# Phosphoinositide molecular species across 13 tissues of male C57BL/6J mice

Phosphoinositides are phosphorylated forms of phosphatidylinositol. Phosphate groups on the 3-, 4- and/or 5-positions of the inositol ring give seven regioisomers that direct membrane trafficking, signalling and cell migration. Perfused tissues from 8-week-old male mice were extracted under acidic conditions, and the phosphate groups were methylated. Supercritical fluid chromatography then separated the regioisomers, and tandem mass spectrometry resolved each one by its fatty acyl composition, with amounts expressed per tissue weight.

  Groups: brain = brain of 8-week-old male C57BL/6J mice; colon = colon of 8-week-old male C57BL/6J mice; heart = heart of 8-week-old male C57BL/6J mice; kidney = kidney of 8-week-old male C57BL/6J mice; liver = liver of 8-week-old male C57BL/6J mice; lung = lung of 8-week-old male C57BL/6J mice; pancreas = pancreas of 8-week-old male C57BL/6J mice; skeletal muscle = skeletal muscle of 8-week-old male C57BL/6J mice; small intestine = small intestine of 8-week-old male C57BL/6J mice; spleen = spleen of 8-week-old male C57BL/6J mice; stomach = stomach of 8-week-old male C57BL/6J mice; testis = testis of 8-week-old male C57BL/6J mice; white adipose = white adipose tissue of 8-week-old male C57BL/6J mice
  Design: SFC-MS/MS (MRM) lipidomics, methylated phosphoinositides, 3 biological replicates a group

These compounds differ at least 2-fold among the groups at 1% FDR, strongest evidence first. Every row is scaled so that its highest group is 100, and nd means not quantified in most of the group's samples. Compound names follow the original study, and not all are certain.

molecule	brain	colon	heart	kidney	liver	lung	pancreas	skeletal muscle	small intestine	spleen	stomach	testis	white adipose
PIP2(4,5) 36:1	100	5	3	6	2	7	3	6	9	3	10	<1	<1
PIP2(4,5) 32:0	14	5	<1	4	<1	2	1	2	1	6	28	100	<1
PIP2 34:0	100	6	2	16	3	4	4	11	3	4	34	57	<1
PIP2(4,5) 40:6	37	5	29	100	23	53	4	55	14	17	10	17	1
PIP2(4,5) 40:4	100	6	9	13	18	73	5	15	5	21	8	8	1
PIP2(4,5) 34:0	100	5	1	7	1	3	4	8	2	8	25	42	<1
PIP2(3,5) 36:1	100	3	2	4	2	6	2	4	7	2	4	<1	<1
PIP2(4,5) 34:1	100	8	3	8	5	10	3	9	9	7	20	4	<1
PIP2(3,5) 32:0	27	3	2	8	<1	1	2	2	2	5	26	100	<1
PIP2 36:1	100	4	2	3	2	10	1	6	6	1	8	<1	<1
PIP2(3,5) 36:2	42	15	38	53	30	36	18	27	100	12	45	2	2
PIP2 34:1	100	11	4	15	10	9	4	10	13	6	21	3	<1
PIP2(3,5) 36:0	100	4	2	4	2	8	2	4	3	3	7	8	<1
PIP2(4,5) 38:2	100	17	13	36	28	53	5	19	14	15	10	3	2
PIP2 32:0	23	6	2	13	<1	2	3	4	3	7	39	100	<1
PIP2(4,5) 40:5	50	6	23	41	20	100	7	45	9	26	8	31	3
PIP2(4,5) 34:2	23	15	17	41	65	43	8	18	95	25	100	3	4
PIP2(3,5) 34:1	100	8	3	10	5	11	3	7	8	6	15	4	<1
PIP2(4,5) 36:0	100	4	3	4	1	4	3	7	4	8	9	7	<1
PIP2(3,5) 34:0	100	3	<1	5	1	3	3	6	2	6	23	48	<1
PIP2(4,5) 40:3	100	8	8	12	20	56	6	12	6	26	9	5	2
PIP2(4,5) 36:2	88	17	53	59	32	82	22	30	100	21	69	3	5
PIP2 36:2	41	15	35	58	40	23	17	23	100	21	50	1	2
PIP2(3,5) 40:5	14	6	24	30	18	100	9	51	12	36	8	33	1
PIP2(3,4) 40:6	31	6	28	100	28	26	6	42	15	10	8	17	1
PIP2(3,5) 40:6	31	5	19	100	17	43	5	58	14	24	10	13	1
PIP2 34:2	14	14	10	35	78	24	9	12	100	34	59	1	2
PIP2(4,5) 38:6	41	8	15	100	23	72	5	15	16	23	29	22	3
PIP2 36:0	100	2	2	5	2	6	3	7	7	5	13	11	1
PIP2(4,5) 36:4	100	7	8	23	27	54	7	6	18	19	15	39	4
PIP2(4,5) 40:7	96	7	29	37	24	100	8	36	5	48	10	16	4
PIP 36:1	100	10	4	14	4	8	3	4	8	12	25	3	3
PIP2(3,5) 38:2	100	17	15	58	35	36	8	21	17	30	10	3	3
PIP2(4,5) 38:3	93	24	26	69	65	100	13	35	24	25	17	11	5
PIP2(3,5) 34:2	5	14	11	35	69	33	9	15	100	17	59	2	2
PIP 40:6	36	7	23	100	24	27	4	23	9	30	10	16	4
PIP2(3,4) 40:4	100	6	8	12	22	29	7	20	6	23	7	3	1
PIP2(3,5) 36:4	100	9	10	40	37	78	11	13	26	19	17	36	4
PIP2(3,4) 38:2	100	16	10	54	40	38	10	33	19	25	16	5	3
PIP2(4,5) 38:5	100	8	20	29	27	56	10	11	11	20	11	16	6
PIP2(3,5) 40:4	100	6	5	16	20	56	5	17	7	12	10	6	2
PIP2(3,4) 38:6	23	6	15	100	23	52	5	15	16	26	17	18	2
PIP2(4,5) 38:4	100	13	26	44	44	89	16	20	14	25	23	18	5
PIP 32:0	15	4	2	12	2	4	4	3	2	7	27	100	6
PIP 34:0	100	9	7	36	5	9	6	9	6	23	48	76	5
PIP 38:4	100	17	18	43	36	56	12	9	12	26	17	17	5
PIP 38:3	100	34	26	94	64	74	12	16	22	41	20	17	7
PIP 36:4	100	8	7	28	33	42	5	6	11	21	12	49	8
PIP2(3,4) 40:5	11	10	34	69	42	100	16	76	23	18	14	39	4
PIP3 38:4	100	16	20	31	36	73	19	5	11	73	19	5	10
PIP2(3,4) 38:3	100	40	27	76	52	70	21	35	39	24	19	8	3
PIP2(3,5) 38:4	61	9	20	48	44	100	17	22	18	26	18	15	7
PIP2(3,5) 38:6	32	6	11	100	18	42	12	20	15	16	21	17	3
PIP 40:5	49	17	36	87	49	100	13	37	17	74	16	65	9
PIP2(4,5) 36:3	89	30	25	46	71	100	13	17	48	33	24	23	10
PIP2(3,4) 36:4	100	9	10	37	46	37	12	11	24	22	20	27	4
PIP2(4,5) 32:1	100	36	8	16	18	39	10	23	14	42	20	15	5
PIP2(3,5) 32:1	100	30	4	15	19	33	7	28	18	15	23	17	3
PIP2(3,5) 40:3	100	12	21	28	27	67	12	23	13	17	17	11	4
PIP3 36:4	56	6	68	52	66	20	12	5	19	49	100	8	6
PIP2(3,4) 38:4	100	24	35	77	99	87	34	42	37	30	28	17	6
PI 38:3	22	20	24	55	100	7	51	16	7	32	8	6	4
PIP 38:6	50	12	20	100	35	73	8	11	12	44	27	43	10
PIP 36:2	49	27	52	86	43	39	19	18	60	39	100	7	14
PI 40:5	15	16	64	100	74	23	71	84	13	39	14	25	2
PIP 34:1	100	20	7	22	11	21	10	12	12	14	44	12	10
PIP 38:5	100	14	24	46	50	69	14	11	14	40	15	35	10
PIP2(3,5) 38:5	100	6	24	13	15	35	7	10	12	27	7	10	3
PIP2(3,4) 40:3	100	19	12	30	34	49	15	16	6	63	17	11	1
PI 40:6	17	13	31	100	33	10	30	39	8	18	9	9	2
PIP 38:2	93	33	25	100	52	45	12	17	19	62	24	12	15
PIP2(3,5) 38:3	100	50	36	100	66	100	27	53	49	44	28	22	8
PIP2(4,5) 36:5	100	37	51	75	91	78	26	22	83	96	28	16	12
PIP 40:4	100	24	22	36	41	78	16	19	17	63	26	22	13
PIP2(3,4) 38:5	100	6	6	18	17	23	6	10	10	34	6	10	4
PIP2 32:1	100	39	15	33	33	40	8	34	20	53	23	19	8
PIP 34:2	14	25	17	43	77	42	19	27	47	45	100	7	21
PI 38:6	61	19	12	100	25	36	25	7	11	24	23	45	5
PI 38:4	35	9	20	33	100	14	72	14	11	32	13	8	5
PIP2(3,5) 40:7	83	25	51	96	49	100	31	67	18	91	24	28	10
PI 40:3	16	6	29	38	100	2	14	9	19	61	14	11	4
PIP2(3,4) 36:5	73	26	81	94	80	49	34	25	100	62	10	16	5
PIP3 40:6	43	11	45	38	46	30	15	16	9	100	19	14	8
PIP2(3,5) 36:3	100	34	31	41	72	65	20	17	59	67	24	22	12
PIP 36:0	100	20	22	30	16	17	14	17	15	63	30	22	14
PIP3 36:3	29	35	100	95	87	37	58	18	40	45	96	24	11
PI 38:5	66	26	24	39	98	29	100	15	15	49	20	23	13
PIP2(4,5) 32:2	24	19	33	36	20	55	27	36	19	100	22	9	19
PI 40:7	23	3	12	36	72	8	100	9	4	4	10	5	4
PIP2(3,4) 36:3	74	17	21	36	100	52	16	10	23	40	13	12	7
PIP3 38:5	100	19	37	35	25	29	10	10	13	35	7	18	10
PIP 40:7	42	15	41	60	31	39	18	27	15	100	21	26	14
PI 36:1	29	38	38	23	5	100	32	15	7	11	52	7	34
PIP2(3,4) 36:6	34	17	26	31	29	36	9	19	18	100	24	23	8
PIP2(3,5) 36:5	62	44	55	99	79	68	37	33	100	93	37	19	18
PIP3 40:7	13	7	100	32	52	15	31	33	7	80	18	21	6
PIP2(4,5) 36:6	15	15	27	23	14	16	25	21	10	100	25	18	12
PIP2(3,4) 40:7	94	22	100	85	34	88	40	85	9	85	18	34	12
PIP 40:3	76	32	32	45	43	63	23	24	25	100	34	25	29
PIP3 40:5	17	9	51	37	48	100	16	26	11	37	20	28	6
PIP3 38:3	95	52	60	32	64	60	21	37	17	100	22	12	17
PIP 36:3	80	35	29	51	100	63	21	50	27	71	25	37	37
PIP 32:2	20	37	20	37	23	33	29	38	23	100	33	19	46

Brain holds the highest levels of many saturated and monounsaturated PI(4,5)P2 and PI(3,5)P2 species (36:1, 36:0, 34:1, 34:0), while testis leads in the 32:0 species. Among more polyunsaturated species, kidney peaks in 38:6 and 40:6 and lung in 40:5, and small intestine and stomach lead in 34:2 and 36:2 species. The authors caution that absolute amounts of the minor regioisomers, such as PI(3,4)P2 and PI(3,5)P2, are less certain than those of PI(4,5)P2.